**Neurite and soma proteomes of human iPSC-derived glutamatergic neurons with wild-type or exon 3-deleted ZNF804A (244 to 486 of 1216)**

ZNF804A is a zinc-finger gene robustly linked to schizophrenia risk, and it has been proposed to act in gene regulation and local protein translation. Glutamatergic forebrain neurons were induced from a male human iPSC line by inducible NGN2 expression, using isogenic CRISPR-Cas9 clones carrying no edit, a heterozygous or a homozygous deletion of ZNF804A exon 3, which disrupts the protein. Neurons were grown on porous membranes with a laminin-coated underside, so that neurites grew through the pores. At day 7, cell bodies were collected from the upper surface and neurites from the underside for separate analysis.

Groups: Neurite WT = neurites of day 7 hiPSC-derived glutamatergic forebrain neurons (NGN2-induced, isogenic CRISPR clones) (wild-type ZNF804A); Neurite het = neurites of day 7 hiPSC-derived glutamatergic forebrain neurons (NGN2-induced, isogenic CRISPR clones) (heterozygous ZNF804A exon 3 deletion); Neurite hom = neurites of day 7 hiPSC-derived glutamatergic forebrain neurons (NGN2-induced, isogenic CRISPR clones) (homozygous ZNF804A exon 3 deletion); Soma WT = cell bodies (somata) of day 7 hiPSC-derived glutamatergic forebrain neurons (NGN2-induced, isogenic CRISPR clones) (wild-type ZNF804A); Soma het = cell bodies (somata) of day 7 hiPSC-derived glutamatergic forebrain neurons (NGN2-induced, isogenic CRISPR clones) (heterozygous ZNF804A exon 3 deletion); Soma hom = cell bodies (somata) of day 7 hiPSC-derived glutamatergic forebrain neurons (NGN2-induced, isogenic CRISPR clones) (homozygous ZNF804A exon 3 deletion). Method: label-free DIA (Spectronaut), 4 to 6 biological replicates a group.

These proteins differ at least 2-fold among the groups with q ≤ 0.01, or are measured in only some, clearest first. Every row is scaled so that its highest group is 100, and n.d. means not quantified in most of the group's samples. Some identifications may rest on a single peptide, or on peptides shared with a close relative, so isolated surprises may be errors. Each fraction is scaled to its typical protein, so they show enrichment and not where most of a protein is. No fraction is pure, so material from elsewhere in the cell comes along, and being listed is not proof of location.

| Gene | Neurite WT | Neurite het | Neurite hom | Soma WT | Soma het | Soma hom |
| --- | --- | --- | --- | --- | --- | --- |
| DACH1 | 39 | 41 | 37 | 100 | 92 | 76 |
| GLYR1 | 38 | 39 | 33 | 100 | 95 | 87 |
| PSPC1 | 44 | 47 | 45 | 100 | 98 | 100 |
| NUP98 | 42 | 41 | 41 | 100 | 89 | 97 |
| ZNF532 | 38 | 38 | 35 | 94 | 100 | 82 |
| SSR1 | 33 | 42 | 42 | 100 | 85 | 92 |
| ASH2L | 31 | 44 | 34 | 87 | 100 | 86 |
| ATG16L1 | 100 | 92 | 93 | n.d. | 9 | 78 |
| TUBA4A | 84 | 100 | 72 | 29 | 40 | 32 |
| NUP133 | 42 | 42 | 43 | 100 | 94 | 84 |
| PRPF38B | 26 | 8 | 18 | 100 | 49 | 81 |
| TRA2A | 40 | 41 | 44 | 100 | 87 | 99 |
| RBMX | 35 | 35 | 34 | 100 | 71 | 90 |
| DKC1 | 36 | 36 | 42 | 100 | 89 | 88 |
| SMARCC2 | 43 | 33 | 36 | 99 | 100 | 86 |
| RRS1 | 21 | 23 | 24 | 89 | 100 | 58 |
| PLEKHO2 | 100 | 84 | 83 | n.d. | 27 | n.d. |
| ZC3HC1 | 33 | 38 | 41 | 100 | 67 | 100 |
| ZMYM4 | 18 | 25 | 18 | 64 | 100 | 71 |
| HNRNPR | 45 | 45 | 46 | 81 | 100 | 96 |
| FSD1 | 100 | 69 | 86 | 26 | 33 | 42 |
| SRRM2 | 38 | 35 | 32 | 98 | 100 | 78 |
| RNF2 | 36 | 39 | 36 | 100 | 94 | 90 |
| DHX15 | 45 | 43 | 46 | 100 | 93 | 100 |
| AARS1 | 94 | 100 | 95 | 46 | 50 | 50 |
| SCAF4 | 37 | 29 | 30 | 100 | 98 | 74 |
| SNRNP200 | 43 | 41 | 41 | 91 | 100 | 85 |
| SRSF5 | 39 | 45 | 43 | 96 | 100 | 78 |
| SH3GLB1 | 87 | 100 | 89 | 42 | 45 | 47 |
| MRE11 | 41 | 39 | 40 | 94 | 91 | 100 |
| CDK7 | 33 | 21 | 24 | 94 | 62 | 100 |
| CPSF3 | 43 | 48 | 47 | 100 | 90 | 98 |
| SIRT2 | 92 | 100 | 92 | 34 | 46 | 44 |
| SEMA3C | 100 | 96 | 80 | 29 | 37 | 28 |
| CKAP4 | 39 | 41 | 41 | 93 | 92 | 100 |
| SARNP | 40 | 42 | 42 | 91 | 80 | 100 |
| RAP1GAP2 | 99 | 99 | 100 | 22 | 31 | 54 |
| RALGAPA1 | 100 | 99 | 95 | 25 | 49 | 27 |
| MEX3B | 35 | 11 | 35 | n.d. | 100 | 87 |
| XRCC6 | 48 | 45 | 50 | 93 | 100 | 92 |
| ZNF768 | 30 | 28 | 38 | 84 | 79 | 100 |
| SUN1 | 21 | 34 | 25 | 82 | 100 | 91 |
| WBP11 | 40 | 33 | 36 | 100 | 85 | 85 |
| TMED4 | 43 | 42 | 49 | 100 | 99 | 96 |
| INTS8 | 33 | 29 | 21 | 100 | 93 | 93 |
| NRF1 | 39 | 35 | 42 | 84 | 82 | 100 |
| TRIM28 | 48 | 41 | 44 | 78 | 100 | 87 |
| TUBB4B | 94 | 100 | 94 | 47 | 50 | 53 |
| TUBB2B | 80 | 100 | 89 | 40 | 37 | 41 |
| BOP1 | 38 | 36 | 38 | 100 | 92 | 86 |
| ATRX | 41 | 41 | 37 | 100 | 97 | 89 |
| CAMKV | 72 | 100 | 87 | 30 | 52 | 42 |
| FSCN1 | 83 | 100 | 90 | 44 | 50 | 49 |
| SIN3A | 41 | 40 | 37 | 100 | 96 | 92 |
| DBN1 | 79 | 100 | 76 | 41 | 52 | 41 |
| SLC35B2 | 37 | 38 | 33 | 100 | 75 | 78 |
| EXOSC5 | 27 | 36 | 39 | 100 | 68 | 95 |
| SRSF7 | 40 | 39 | 41 | 100 | 81 | 97 |
| RBM10 | 42 | 44 | 38 | 100 | 94 | 95 |
| DDX27 | 22 | 35 | 32 | 100 | 93 | 71 |
| MACROH2A2 | 23 | 34 | 33 | 100 | 92 | 99 |
| ARMC6 | 87 | 100 | 89 | 45 | 39 | 37 |
| HNRNPH1 | 42 | 44 | 42 | 100 | 89 | 99 |
| ATAT1 | 83 | 100 | 83 | 43 | 40 | 43 |
| DPF2 | 44 | 43 | 46 | 93 | 99 | 100 |
| HNRNPD | 42 | 47 | 49 | 100 | 91 | 91 |
| RBM27 | 27 | 41 | 30 | 96 | 83 | 100 |
| SSRP1 | 43 | 42 | 47 | 99 | 100 | 89 |
| ILF3 | 44 | 42 | 40 | 93 | 100 | 97 |
| ZMYM2 | 41 | 39 | 37 | 100 | 98 | 82 |
| DHX16 | 46 | 38 | 44 | 81 | 100 | 91 |
| MTREX | 48 | 36 | 43 | 90 | 100 | 100 |
| HNRNPH3 | 34 | 33 | 34 | 91 | 70 | 100 |
| EPRS1 | 54 | 42 | 51 | 96 | 100 | 99 |
| INTS13 | 30 | 33 | 36 | 83 | 100 | 77 |
| EWSR1 | 40 | 43 | 41 | 97 | 100 | 69 |
| FUS | 40 | 46 | 45 | 100 | 87 | 82 |
| SSR4 | 40 | 31 | 45 | 75 | 85 | 100 |
| FNBP1L | 90 | 100 | 91 | 44 | 38 | 52 |
| YLPM1 | 40 | 37 | 38 | 79 | 100 | 73 |
| NUDT14 | 62 | 100 | 65 | n.d. | 21 | n.d. |
| MEAF6 | 27 | 48 | 36 | 100 | 86 | 98 |
| ATAD2B | 32 | 35 | 36 | 99 | 100 | 94 |
| POU4F1 | 19 | 20 | 28 | 79 | 100 | 39 |
| PSAT1 | 100 | 92 | 94 | 47 | 48 | 54 |
| PSIP1 | 40 | 43 | 42 | 100 | 88 | 88 |
| ESD | 87 | 100 | 92 | 45 | 56 | 52 |
| PWP2 | 35 | 33 | 43 | 100 | 86 | 78 |
| NONO | 41 | 41 | 37 | 100 | 84 | 95 |
| MB21D2 | 84 | 100 | 100 | 38 | 44 | 38 |
| RRP9 | 31 | 46 | 42 | 84 | 100 | 86 |
| FUBP1 | 48 | 47 | 45 | 96 | 98 | 100 |
| MTDH | 46 | 41 | 43 | 100 | 94 | 91 |
| NOC3L | 17 | 34 | 19 | 75 | 88 | 100 |
| KDM5B | 28 | 29 | 32 | 100 | 75 | 65 |
| XRCC5 | 48 | 47 | 54 | 80 | 100 | 87 |
| PPP2R1A | 96 | 100 | 96 | 35 | 53 | 49 |
| KIFAP3 | 100 | 89 | 85 | 33 | 44 | 28 |
| SMC1A | 43 | 41 | 37 | 100 | 83 | 90 |
| KHDRBS2 | 38 | 32 | 32 | 100 | 86 | 94 |
| CLIP2 | 94 | 100 | 83 | 38 | 48 | 48 |
| CSTF2 | 37 | 43 | 40 | 100 | 80 | 95 |
| ATG4B | 92 | 49 | 100 | 21 | 12 | 23 |
| NOMO3/NOMO2 | 49 | 47 | 46 | 96 | 100 | 92 |
| PLCL2 | 84 | 100 | 87 | 40 | 45 | 40 |
| PIAS4 | 28 | 34 | 25 | 100 | 89 | 86 |
| NPM1 | 45 | 46 | 46 | 88 | 88 | 100 |
| HDGFL2 | 39 | 36 | 41 | 78 | 100 | 75 |
| NEO1 | 82 | 100 | 87 | 31 | 47 | 38 |
| SNRPB | 44 | 43 | 45 | 98 | 75 | 100 |
| BRIX1 | 15 | 18 | 19 | 100 | 58 | 91 |
| TUBA1A | 80 | 100 | 97 | 47 | 50 | 49 |
| TP53BP1 | 46 | 36 | 39 | 93 | 100 | 94 |
| GTF3C3 | 35 | 34 | 39 | 100 | 91 | 87 |
| RSF1 | 39 | 35 | 45 | 96 | 100 | 91 |
| KSR1 | 88 | 100 | 90 | 28 | 46 | 48 |
| CPSF4 | 35 | 10 | 32 | n.d. | 100 | 84 |
| ITGA11 | 100 | 89 | 92 | n.d. | 54 | 33 |
| KIF21A | 100 | 84 | 78 | 41 | 47 | 33 |
| PPM1B | 89 | 100 | 88 | 35 | 40 | 52 |
| NCL | 46 | 49 | 47 | 100 | 98 | 88 |
| EHMT1 | 35 | 35 | 26 | 100 | 87 | 81 |
| NSUN2 | 50 | 44 | 47 | 97 | 100 | 90 |
| ELAVL4 | 46 | 51 | 52 | 100 | 83 | 97 |
| MYBBP1A | 23 | 36 | 30 | 96 | 100 | 89 |
| ACTR2 | 95 | 95 | 100 | 44 | 52 | 50 |
| FGD4 | 94 | 94 | 100 | 49 | 46 | 47 |
| ABI1 | 93 | 95 | 100 | 31 | 52 | 49 |
| HNRNPL | 37 | 38 | 44 | 87 | 100 | 92 |
| SRSF10 | 43 | 40 | 46 | 100 | 89 | 95 |
| ARGLU1 | 40 | 52 | 50 | 92 | 83 | 100 |
| NRBP1 | 97 | 100 | 100 | 47 | 48 | 59 |
| DPYSL5 | 100 | 98 | 96 | 48 | 54 | 54 |
| MAPT | 100 | 84 | 94 | 47 | 41 | 45 |
| ONECUT3 | 41 | 38 | 36 | 100 | 90 | 95 |
| NOL9 | 41 | 43 | 40 | 93 | 100 | 83 |
| RPE | 77 | 100 | 95 | n.d. | 59 | 18 |
| SF1 | 53 | 37 | 50 | 100 | 91 | 96 |
| XRCC1 | 34 | 33 | 34 | 100 | 75 | 77 |
| CTSZ | 22 | 40 | 34 | 79 | 95 | 100 |
| MSH2 | 46 | 51 | 50 | 85 | 100 | 79 |
| LUC7L | 38 | 33 | 40 | 81 | 88 | 100 |
| EML4 | 88 | 100 | 81 | 42 | 48 | 43 |
| TRIM36 | 100 | 95 | 97 | 45 | 40 | 48 |
| NXF1 | 44 | 45 | 49 | 100 | 95 | 100 |
| PDS5B | 35 | 39 | 31 | 100 | 90 | 99 |
| MRPS26 | 39 | 21 | 40 | 38 | 58 | 100 |
| EP300 | 37 | 30 | 25 | 92 | 89 | 100 |
| CELF2 | 33 | 31 | 38 | 85 | 87 | 100 |
| TMEM169 | 85 | 89 | 100 | 28 | 38 | 33 |
| MAP4 | 100 | 90 | 92 | 45 | 49 | 40 |
| TOR1AIP1 | 44 | 40 | 39 | 97 | 100 | 90 |
| TPD52 | 100 | 98 | 100 | 32 | 52 | 50 |
| KDM4B | 37 | 34 | 33 | n.d. | 100 | n.d. |
| EHMT2 | 36 | 35 | 34 | 84 | 100 | 62 |
| RAB4A | 100 | 99 | 97 | 45 | 47 | 47 |
| AQR | 19 | 24 | 31 | 100 | 66 | 71 |
| ARHGDIA | 98 | 100 | 95 | 59 | 49 | 51 |
| SUGP1 | 33 | 38 | 36 | 100 | 96 | 89 |
| CAPZA1 | 96 | 100 | 95 | 46 | 54 | 53 |
| NRDC | 100 | 100 | 94 | 51 | 66 | 44 |
| KIF3B | 100 | 97 | 86 | 15 | 41 | 34 |
| BRD1 | 27 | 35 | 29 | 100 | 84 | 93 |
| WDR3 | 34 | 42 | 36 | 77 | 100 | 96 |
| PTPN9 | 70 | 100 | 86 | 31 | 49 | 36 |
| RPL12 | 50 | 42 | 49 | 100 | 68 | 88 |
| TRRAP | 37 | 36 | 30 | 94 | 100 | 86 |
| CHN1 | 100 | 81 | 97 | 34 | 46 | 52 |
| MDC1 | 25 | 23 | 29 | 90 | 100 | 69 |
| ALG8 | 43 | 38 | 47 | 100 | 86 | 83 |
| ARPC2 | 96 | 100 | 93 | 50 | 47 | 51 |
| EHD1 | 100 | 85 | 96 | 42 | 49 | 54 |
| CAPNS1 | 100 | 86 | 90 | 51 | 43 | 33 |
| DCX | 90 | 100 | 96 | 51 | 52 | 48 |
| NAV2 | 98 | 100 | 83 | 30 | 40 | 22 |
| MAPK8IP1 | 88 | 100 | 79 | 41 | 29 | 42 |
| TXNDC17 | 95 | 98 | 100 | 39 | 27 | 50 |
| NCK1 | 82 | 96 | 100 | 34 | 40 | 44 |
| SETD2 | 16 | 31 | 31 | 78 | 100 | 60 |
| KHDRBS1 | 41 | 43 | 43 | 100 | 94 | 89 |
| TWF2 | 93 | 100 | 93 | 42 | 49 | 46 |
| SMAP | 27 | 28 | 27 | 100 | 80 | 99 |
| HNRNPM | 40 | 34 | 39 | 84 | 83 | 100 |
| NUP160 | 40 | 43 | 44 | 100 | 94 | 90 |
| PTBP2 | 46 | 49 | 48 | 94 | 91 | 100 |
| TIAL1 | 43 | 48 | 46 | 98 | 89 | 100 |
| RABEPK | 100 | 89 | 80 | 39 | 59 | 18 |
| CRMP1 | 77 | 100 | 88 | 45 | 55 | 50 |
| PNP | 100 | 61 | 77 | 23 | 36 | 40 |
| FAM98B | 47 | 18 | 38 | 47 | 69 | 100 |
| FAM171A1 | 79 | 100 | 79 | 34 | 43 | 41 |
| SNAP25 | 100 | 83 | 70 | 17 | 27 | 35 |
| FBL | 34 | 39 | 38 | 75 | 100 | 92 |
| RSL1D1 | 30 | 27 | 28 | 100 | 80 | 88 |
| CADPS | 100 | 77 | 88 | 48 | 57 | 46 |
| KLC2 | 95 | 100 | 87 | 46 | 46 | 49 |
| NCBP2 | 31 | 41 | 46 | 94 | 72 | 100 |
| U2SURP | 34 | 34 | 34 | 78 | 100 | 67 |
| OPTN | 100 | 100 | 96 | 53 | 57 | 38 |
| PHF21B | 16 | 26 | 29 | 73 | 78 | 100 |
| PRPF19 | 46 | 52 | 49 | 100 | 95 | 100 |
| ARPC1A | 52 | 100 | 96 | 44 | 43 | 25 |
| SENP3 | 34 | 41 | 41 | 100 | 91 | 89 |
| HNRNPK | 46 | 47 | 49 | 98 | 87 | 100 |
| ELAVL2 | 53 | 49 | 50 | 100 | 94 | 94 |
| HDGFL3 | 44 | 42 | 52 | 92 | 100 | 94 |
| POLR2A | 42 | 47 | 39 | 86 | 100 | 79 |
| ACTL6A | 49 | 38 | 47 | 99 | 84 | 100 |
| RIOX1 | 26 | 37 | 25 | 100 | 70 | 70 |
| PPT1 | 48 | 38 | 43 | 73 | 69 | 100 |
| DPF3 | 40 | 39 | 41 | 99 | 94 | 100 |
| FYTTD1 | 37 | 29 | 33 | 79 | 66 | 100 |
| NUDT5 | 92 | 93 | 100 | 43 | 42 | 47 |
| RSRC2 | 40 | 26 | 29 | 64 | 94 | 100 |
| RRP12 | 19 | 20 | 15 | 45 | 42 | 100 |
| MAPK8IP3 | 100 | 88 | 88 | 38 | 43 | 28 |
| AKAP6 | 24 | 14 | 24 | 78 | 53 | 100 |
| YIPF4 | 31 | 30 | 30 | 100 | 65 | 86 |
| GGH | 39 | 38 | 39 | 100 | 65 | 92 |
| KCTD7 | 74 | 97 | 100 | n.d. | 58 | 15 |
| CRK | 90 | 100 | 99 | 40 | 56 | 57 |
| KTN1 | 48 | 47 | 41 | 88 | 100 | 93 |
| EPN1 | 100 | 92 | 90 | 38 | 54 | 51 |
| CTTNBP2NL | 100 | 97 | 93 | 47 | 54 | 41 |
| PQBP1 | 42 | 53 | 47 | 94 | 98 | 100 |
| SUPT6H | 42 | 43 | 46 | 81 | 100 | 88 |
| RECQL | 46 | 52 | 48 | 100 | 87 | 94 |
| RABEP1 | 100 | 97 | 81 | 42 | 60 | 43 |
| DNMT3A | 28 | 38 | 43 | 100 | 77 | 98 |
| BUB3 | 41 | 50 | 50 | 100 | 87 | 97 |
| PPIG | 30 | 36 | 31 | 64 | 100 | 72 |
| RIC8A | 89 | 94 | 100 | 45 | 50 | 40 |
| HNRNPA2B1 | 44 | 50 | 52 | 100 | 94 | 99 |
| STRN4 | 95 | 100 | 95 | 50 | 50 | 53 |
| ZDHHC17 | 32 | 50 | 50 | 100 | 87 | 92 |
| MADD | 87 | 100 | 71 | 41 | 49 | 13 |
| CDKN2AIP | 36 | 41 | 38 | 100 | 94 | 84 |
| GLB1 | 50 | 48 | 46 | 100 | 93 | 96 |
| YES1 | 79 | 100 | 75 | n.d. | 29 | n.d. |
| PPP1R14C | 21 | 83 | 39 | n.d. | 100 | 43 |
| CASK | 100 | 99 | 90 | 47 | 49 | 51 |
| SH3GLB2 | 75 | 100 | 90 | 39 | 42 | 45 |
| TAGLN2 | 100 | 79 | 91 | 47 | 24 | 75 |